== Protein levels in sorted blood reticulocytes of mice lacking Ube2h or Maea in blood cells, with matched controls (1 to 108 of 216) ==

Reticulocytes, the last nucleus-free stage before mature red blood cells, were sorted from the blood of mice in which either Ube2h or Maea was deleted in blood-forming cells with Vav1-Cre, and from wild-type controls for each line. MAEA is a core RING subunit of the CTLH (GID) multisubunit ubiquitin ligase. UBE2H is the E2 enzyme that works with it. In late erythropoiesis this complex, directed by the induced adaptor YPEL5, marks many RNA-regulatory proteins for degradation.

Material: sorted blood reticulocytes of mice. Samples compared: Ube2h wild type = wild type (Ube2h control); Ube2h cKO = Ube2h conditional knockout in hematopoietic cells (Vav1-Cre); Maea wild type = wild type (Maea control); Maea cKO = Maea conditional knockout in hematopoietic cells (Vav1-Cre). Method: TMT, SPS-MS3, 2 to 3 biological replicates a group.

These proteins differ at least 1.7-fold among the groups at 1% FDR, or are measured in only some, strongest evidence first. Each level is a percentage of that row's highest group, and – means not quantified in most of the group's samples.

* Ube2h (Ubiquitin-conjugating enzyme E2 H) [Ube2h wild type = 52, Ube2h cKO = <1, Maea wild type = 100, Maea cKO = 56]
* Tns1 (Tensin-1) [Ube2h wild type = 9, Ube2h cKO = 69, Maea wild type = 8, Maea cKO = 100]
* Maea (E3 ubiquitin-protein transferase MAEA) [Ube2h wild type = 70, Ube2h cKO = 100, Maea wild type = 80, Maea cKO = 3]
* Mkln1 (Muskelin) [Ube2h wild type = 12, Ube2h cKO = 59, Maea wild type = 11, Maea cKO = 100]
* Aamp (Angio-associated migratory protein) [Ube2h wild type = 11, Ube2h cKO = 49, Maea wild type = 7, Maea cKO = 100]
* Sec14l1 (SEC14-like protein 1) [Ube2h wild type = 9, Ube2h cKO = 19, Maea wild type = 8, Maea cKO = 100]
* Tjp1 (Tight junction protein 1) [Ube2h wild type = 21, Ube2h cKO = 91, Maea wild type = 18, Maea cKO = 100]
* Nufip2 (FMR1-interacting protein NUFIP2) [Ube2h wild type = 20, Ube2h cKO = 81, Maea wild type = 20, Maea cKO = 100]
* Pum1 (Pumilio homolog 1) [Ube2h wild type = 27, Ube2h cKO = 90, Maea wild type = 22, Maea cKO = 100]
* Usp32 (Ubiquitin carboxyl-terminal hydrolase 32) [Ube2h wild type = 32, Ube2h cKO = 92, Maea wild type = 28, Maea cKO = 100]
* Caprin1 (Caprin-1) [Ube2h wild type = 32, Ube2h cKO = 100, Maea wild type = 27, Maea cKO = 98]
* Rmnd5a (E3 ubiquitin-protein ligase RMND5A) [Ube2h wild type = 93, Ube2h cKO = 100, Maea wild type = 93, Maea cKO = 24]
* Csde1 (Cold shock domain-containing protein E1) [Ube2h wild type = 27, Ube2h cKO = 95, Maea wild type = 25, Maea cKO = 100]
* Ubap2 (Ubiquitin-associated protein 2) [Ube2h wild type = 32, Ube2h cKO = 98, Maea wild type = 31, Maea cKO = 100]
* Uri1 (Unconventional prefoldin RPB5 interactor) [Ube2h wild type = 31, Ube2h cKO = 78, Maea wild type = 30, Maea cKO = 100]
* Lsm12 (Protein LSM12) [Ube2h wild type = 37, Ube2h cKO = 92, Maea wild type = 31, Maea cKO = 100]
* Edc3 (Enhancer of mRNA-decapping protein 3) [Ube2h wild type = 34, Ube2h cKO = 88, Maea wild type = 30, Maea cKO = 100]
* Otud4 (OTU domain-containing protein 4) [Ube2h wild type = 35, Ube2h cKO = 100, Maea wild type = 33, Maea cKO = 96]
* Atxn2l (Ataxin-2-like protein) [Ube2h wild type = 36, Ube2h cKO = 88, Maea wild type = 34, Maea cKO = 100]
* Ankhd1 (Ankyrin repeat and KH domain-containing 1) [Ube2h wild type = 37, Ube2h cKO = 91, Maea wild type = 33, Maea cKO = 100]
* Cdk1 (Cyclin-dependent kinase 1) [Ube2h wild type = 18, Ube2h cKO = 34, Maea wild type = 17, Maea cKO = 100]
* Atxn2 (Ataxin-2) [Ube2h wild type = 32, Ube2h cKO = 86, Maea wild type = 35, Maea cKO = 100]
* Cks2 (Cyclin-dependent kinases regulatory subunit 2) [Ube2h wild type = 15, Ube2h cKO = 30, Maea wild type = 15, Maea cKO = 100]
* Clip1 (CAP-Gly domain-containing linker protein 1) [Ube2h wild type = 38, Ube2h cKO = 92, Maea wild type = 36, Maea cKO = 100]
* Ranbp9 (Ran-binding protein 9) [Ube2h wild type = 8, Ube2h cKO = 39, Maea wild type = 9, Maea cKO = 100]
* Ddx6 (Probable ATP-dependent RNA helicase DDX6) [Ube2h wild type = 36, Ube2h cKO = 81, Maea wild type = 32, Maea cKO = 100]
* Ppat (Amidophosphoribosyltransferase) [Ube2h wild type = 42, Ube2h cKO = 97, Maea wild type = 37, Maea cKO = 100]
* Camsap2 (Calmodulin-regulated spectrin-associated protein 2) [Ube2h wild type = 34, Ube2h cKO = 85, Maea wild type = 36, Maea cKO = 100]
* Rpap3 (RNA polymerase II-associated protein 3) [Ube2h wild type = 37, Ube2h cKO = 83, Maea wild type = 34, Maea cKO = 100]
* Ythdf1 (YTH domain-containing family protein 1) [Ube2h wild type = 39, Ube2h cKO = 100, Maea wild type = 36, Maea cKO = 93]
* Ncl (Nucleolin) [Ube2h wild type = 35, Ube2h cKO = 84, Maea wild type = 28, Maea cKO = 100]
* Dock11 (Dedicator of cytokinesis protein 11) [Ube2h wild type = 39, Ube2h cKO = 87, Maea wild type = 34, Maea cKO = 100]
* Cdk2 (Cyclin-dependent kinase 2) [Ube2h wild type = 33, Ube2h cKO = 69, Maea wild type = 31, Maea cKO = 100]
* Gid8 (Glucose-induced degradation protein 8 homolog) [Ube2h wild type = 39, Ube2h cKO = 91, Maea wild type = 38, Maea cKO = 100]
* Arfip1 (Arfaptin-1) [Ube2h wild type = 37, Ube2h cKO = 78, Maea wild type = 36, Maea cKO = 100]
* Fyb1 (FYN-binding protein 1) [Ube2h wild type = 36, Ube2h cKO = 86, Maea wild type = 38, Maea cKO = 100]
* Cluh (Clustered mitochondria protein homolog) [Ube2h wild type = 38, Ube2h cKO = 86, Maea wild type = 37, Maea cKO = 100]
* Tnrc6b (Trinucleotide repeat-containing gene 6B protein) [Ube2h wild type = 46, Ube2h cKO = 100, Maea wild type = 42, Maea cKO = 98]
* Fxr1 (RNA-binding protein FXR1) [Ube2h wild type = 43, Ube2h cKO = 80, Maea wild type = 38, Maea cKO = 100]
* Gemin5 (Gem-associated protein 5) [Ube2h wild type = 46, Ube2h cKO = 92, Maea wild type = 43, Maea cKO = 100]
* Ranbp10 (Ran-binding protein 10) [Ube2h wild type = 38, Ube2h cKO = 99, Maea wild type = 38, Maea cKO = 100]
* Helz (Probable helicase with zinc finger domain) [Ube2h wild type = 33, Ube2h cKO = 96, Maea wild type = 34, Maea cKO = 100]
* Hspbp1 (Hsp70-binding protein 1) [Ube2h wild type = 44, Ube2h cKO = 93, Maea wild type = 38, Maea cKO = 100]
* Txlna (Alpha-taxilin) [Ube2h wild type = 44, Ube2h cKO = 84, Maea wild type = 39, Maea cKO = 100]
* Dicer1 (Endoribonuclease Dicer) [Ube2h wild type = 44, Ube2h cKO = 96, Maea wild type = 39, Maea cKO = 100]
* Fxr2 (Fragile X mental retardation syndrome-related protein 2) [Ube2h wild type = 43, Ube2h cKO = 85, Maea wild type = 41, Maea cKO = 100]
* Snrpd3 (Small nuclear ribonucleoprotein Sm D3) [Ube2h wild type = 38, Ube2h cKO = 87, Maea wild type = 34, Maea cKO = 100]
* Cd2ap (CD2-associated protein) [Ube2h wild type = 44, Ube2h cKO = 96, Maea wild type = 48, Maea cKO = 100]
* Cd36 (Platelet glycoprotein 4) [Ube2h wild type = 94, Ube2h cKO = 57, Maea wild type = 100, Maea cKO = 29]
* G3bp2 (Ras GTPase-activating protein-binding protein 2) [Ube2h wild type = 45, Ube2h cKO = 81, Maea wild type = 43, Maea cKO = 100]
* Aftph (Aftiphilin) [Ube2h wild type = 44, Ube2h cKO = 98, Maea wild type = 42, Maea cKO = 100]
* Znf598 (E3 ubiquitin-protein ligase ZNF598) [Ube2h wild type = 47, Ube2h cKO = 95, Maea wild type = 47, Maea cKO = 100]
* Ubap2l (Ubiquitin-associated protein 2-like) [Ube2h wild type = 48, Ube2h cKO = 98, Maea wild type = 48, Maea cKO = 100]
* Gch1 (GTP cyclohydrolase 1) [Ube2h wild type = 38, Ube2h cKO = 100, Maea wild type = 37, Maea cKO = 89]
* Prxl2a (Peroxiredoxin-like 2 activated in M-CSF stimulated monocytes) [Ube2h wild type = 48, Ube2h cKO = 83, Maea wild type = 44, Maea cKO = 100]
* Bicd2 (Protein bicaudal D homolog 2) [Ube2h wild type = 45, Ube2h cKO = 74, Maea wild type = 42, Maea cKO = 100]
* Wdr26 (WD repeat-containing protein 26) [Ube2h wild type = 50, Ube2h cKO = 88, Maea wild type = 45, Maea cKO = 100]
* Mat2a (S-adenosylmethionine synthase isoform type-2) [Ube2h wild type = 43, Ube2h cKO = 84, Maea wild type = 44, Maea cKO = 100]
* Prrc2c (Protein PRRC2C) [Ube2h wild type = 46, Ube2h cKO = 90, Maea wild type = 45, Maea cKO = 100]
* Clasp2 (CLIP-associating protein 2) [Ube2h wild type = 49, Ube2h cKO = 87, Maea wild type = 44, Maea cKO = 100]
* Cnn3 (Calponin-3) [Ube2h wild type = 29, Ube2h cKO = 100, Maea wild type = 49, Maea cKO = 94]
* Rexo2 (Oligoribonuclease, mitochondrial) [Ube2h wild type = 45, Ube2h cKO = 93, Maea wild type = 44, Maea cKO = 100]
* Tdrd3 (Tudor domain-containing protein 3) [Ube2h wild type = 48, Ube2h cKO = 92, Maea wild type = 50, Maea cKO = 100]
* Strap (Serine-threonine kinase receptor-associated protein) [Ube2h wild type = 43, Ube2h cKO = 82, Maea wild type = 42, Maea cKO = 100]
* Adss2 (Adenylosuccinate synthetase isozyme 2) [Ube2h wild type = 46, Ube2h cKO = 87, Maea wild type = 47, Maea cKO = 100]
* Ube2b (Ubiquitin-conjugating enzyme E2 B) [Ube2h wild type = 89, Ube2h cKO = 46, Maea wild type = 100, Maea cKO = 47]
* Pih1d1 (PIH1 domain-containing protein 1) [Ube2h wild type = 40, Ube2h cKO = 100, Maea wild type = 39, Maea cKO = 97]
* Clasp1 (CLIP-associating protein 1) [Ube2h wild type = 46, Ube2h cKO = 83, Maea wild type = 47, Maea cKO = 100]
* Fryl (FRY-like transcription coactivator) [Ube2h wild type = 53, Ube2h cKO = 94, Maea wild type = 49, Maea cKO = 100]
* Golga2 (Golgin subfamily A member 2) [Ube2h wild type = 38, Ube2h cKO = 100, Maea wild type = 31, Maea cKO = 76]
* Sec24b (Sec24-related gene family, member B (S. cerevisiae)) [Ube2h wild type = 47, Ube2h cKO = 80, Maea wild type = 45, Maea cKO = 100]
* Tab2 (TGF-beta-activated kinase 1 and MAP3K7-binding protein 2) [Ube2h wild type = 49, Ube2h cKO = 99, Maea wild type = 43, Maea cKO = 100]
* Tfg (TFG protein) [Ube2h wild type = 56, Ube2h cKO = 100, Maea wild type = 47, Maea cKO = 94]
* Itch (E3 ubiquitin-protein ligase Itchy) [Ube2h wild type = 44, Ube2h cKO = 89, Maea wild type = 41, Maea cKO = 100]
* Gart (Trifunctional purine biosynthetic protein adenosine-3) [Ube2h wild type = 52, Ube2h cKO = 100, Maea wild type = 49, Maea cKO = 87]
* Pum2 (Pumilio homolog 2) [Ube2h wild type = 48, Ube2h cKO = 91, Maea wild type = 45, Maea cKO = 100]
* Upf1 (Regulator of nonsense transcripts 1) [Ube2h wild type = 51, Ube2h cKO = 100, Maea wild type = 47, Maea cKO = 96]
* Fip1l1 (Pre-mRNA 3'-end-processing factor FIP1) [Ube2h wild type = 45, Ube2h cKO = 92, Maea wild type = 50, Maea cKO = 100]
* Gemin2 (Gem-associated protein 2) [Ube2h wild type = 51, Ube2h cKO = 91, Maea wild type = 51, Maea cKO = 100]
* Oas3 (2'-5'-oligoadenylate synthase 3) [Ube2h wild type = 100, Ube2h cKO = 40, Maea wild type = 99, Maea cKO = 66]
* Hnrnpr (Heterogeneous nuclear ribonucleoprotein R) [Ube2h wild type = 53, Ube2h cKO = 86, Maea wild type = 53, Maea cKO = 100]
* Cnot1 (CCR4-NOT transcription complex subunit 1) [Ube2h wild type = 55, Ube2h cKO = 91, Maea wild type = 54, Maea cKO = 100]
* Zc3hav1 (Zinc finger CCCH-type antiviral protein 1) [Ube2h wild type = 57, Ube2h cKO = 100, Maea wild type = 53, Maea cKO = 94]
* Herc6 (E3 ISG15--protein ligase Herc6) [Ube2h wild type = 88, Ube2h cKO = 44, Maea wild type = 100, Maea cKO = 53]
* Fdps (Farnesyl pyrophosphate synthase) [Ube2h wild type = 52, Ube2h cKO = 100, Maea wild type = 41, Maea cKO = 96]
* Syncrip (Heterogeneous nuclear ribonucleoprotein Q) [Ube2h wild type = 53, Ube2h cKO = 94, Maea wild type = 53, Maea cKO = 100]
* Dcaf12 (DDB1- and CUL4-associated factor 12) [Ube2h wild type = 100, Ube2h cKO = 51, Maea wild type = 96, Maea cKO = 45]
* Micall2 (MICAL-like protein 2) [Ube2h wild type = 52, Ube2h cKO = 97, Maea wild type = 53, Maea cKO = 100]
* Cnot2 (CCR4-NOT transcription complex subunit 2) [Ube2h wild type = 53, Ube2h cKO = 99, Maea wild type = 49, Maea cKO = 100]
* Asns (Asparagine synthetase [glutamine-hydrolyzing]) [Ube2h wild type = 100, Ube2h cKO = 42, Maea wild type = 92, Maea cKO = 42]
* Gmps (GMP synthase [glutamine-hydrolyzing]) [Ube2h wild type = 53, Ube2h cKO = 99, Maea wild type = 51, Maea cKO = 100]
* Trim12c (Tripartite motif-containing 12C) [Ube2h wild type = 98, Ube2h cKO = 36, Maea wild type = 100, Maea cKO = 58]
* Prmt3 (Protein arginine N-methyltransferase 3) [Ube2h wild type = 56, Ube2h cKO = 87, Maea wild type = 48, Maea cKO = 100]
* Ypel5 (Protein yippee-like 5) [Ube2h wild type = 57, Ube2h cKO = 95, Maea wild type = 51, Maea cKO = 100]
* Cnot9 (CCR4-NOT transcription complex subunit 9) [Ube2h wild type = 52, Ube2h cKO = 88, Maea wild type = 51, Maea cKO = 100]
* Synrg (Synergin gamma) [Ube2h wild type = 53, Ube2h cKO = 81, Maea wild type = 48, Maea cKO = 100]
* Usp10 (Ubiquitin carboxyl-terminal hydrolase 10) [Ube2h wild type = 60, Ube2h cKO = 96, Maea wild type = 57, Maea cKO = 100]
* Nasp (Nuclear autoantigenic sperm protein) [Ube2h wild type = 49, Ube2h cKO = 71, Maea wild type = 45, Maea cKO = 100]
* Lrrfip2 (Leucine-rich repeat flightless-interacting protein 2) [Ube2h wild type = 46, Ube2h cKO = 82, Maea wild type = 56, Maea cKO = 100]
* Sorbs1 (Sorbin and SH3 domain-containing protein 1) [Ube2h wild type = 51, Ube2h cKO = 100, Maea wild type = 50, Maea cKO = 99]
* Top3b (DNA topoisomerase 3-beta-1) [Ube2h wild type = 51, Ube2h cKO = 90, Maea wild type = 50, Maea cKO = 100]
* Trim21 (E3 ubiquitin-protein ligase TRIM21) [Ube2h wild type = 81, Ube2h cKO = 40, Maea wild type = 100, Maea cKO = 60]
* Pan3 (PAN2-PAN3 deadenylation complex subunit Pan3) [Ube2h wild type = 48, Ube2h cKO = 95, Maea wild type = 49, Maea cKO = 100]
* Eif4enif1 (Eukaryotic translation initiation factor 4E transporter) [Ube2h wild type = 52, Ube2h cKO = 87, Maea wild type = 49, Maea cKO = 100]
* Mia3 (Transport and Golgi organization protein 1 homolog) [Ube2h wild type = 53, Ube2h cKO = 91, Maea wild type = 48, Maea cKO = 100]
* Cnot3 (CCR4-NOT transcription complex subunit 3) [Ube2h wild type = 56, Ube2h cKO = 100, Maea wild type = 58, Maea cKO = 98]
* Fubp1 (Far upstream element-binding protein 1) [Ube2h wild type = 55, Ube2h cKO = 87, Maea wild type = 53, Maea cKO = 100]
* Lgals9 (Galectin-9) [Ube2h wild type = 72, Ube2h cKO = 31, Maea wild type = 100, Maea cKO = 61]

Ube2h is nearly lost in Ube2h-deleted cells and Maea in Maea-deleted cells, and the CTLH subunit Rmnd5a also falls sharply when Maea is missing. Both knockouts accumulate stress-granule and P-body proteins such as Caprin1, Nufip2, Ddx6, Edc3, Ataxin-2, Pum1 and Ubap2l, along with CTLH components Muskelin and Ranbp9, and the rise is generally larger without Maea. The higher Cdk1 and Cks2 in Maea-deficient cells may partly reflect altered maturation of the sorted population rather than direct substrate stabilization.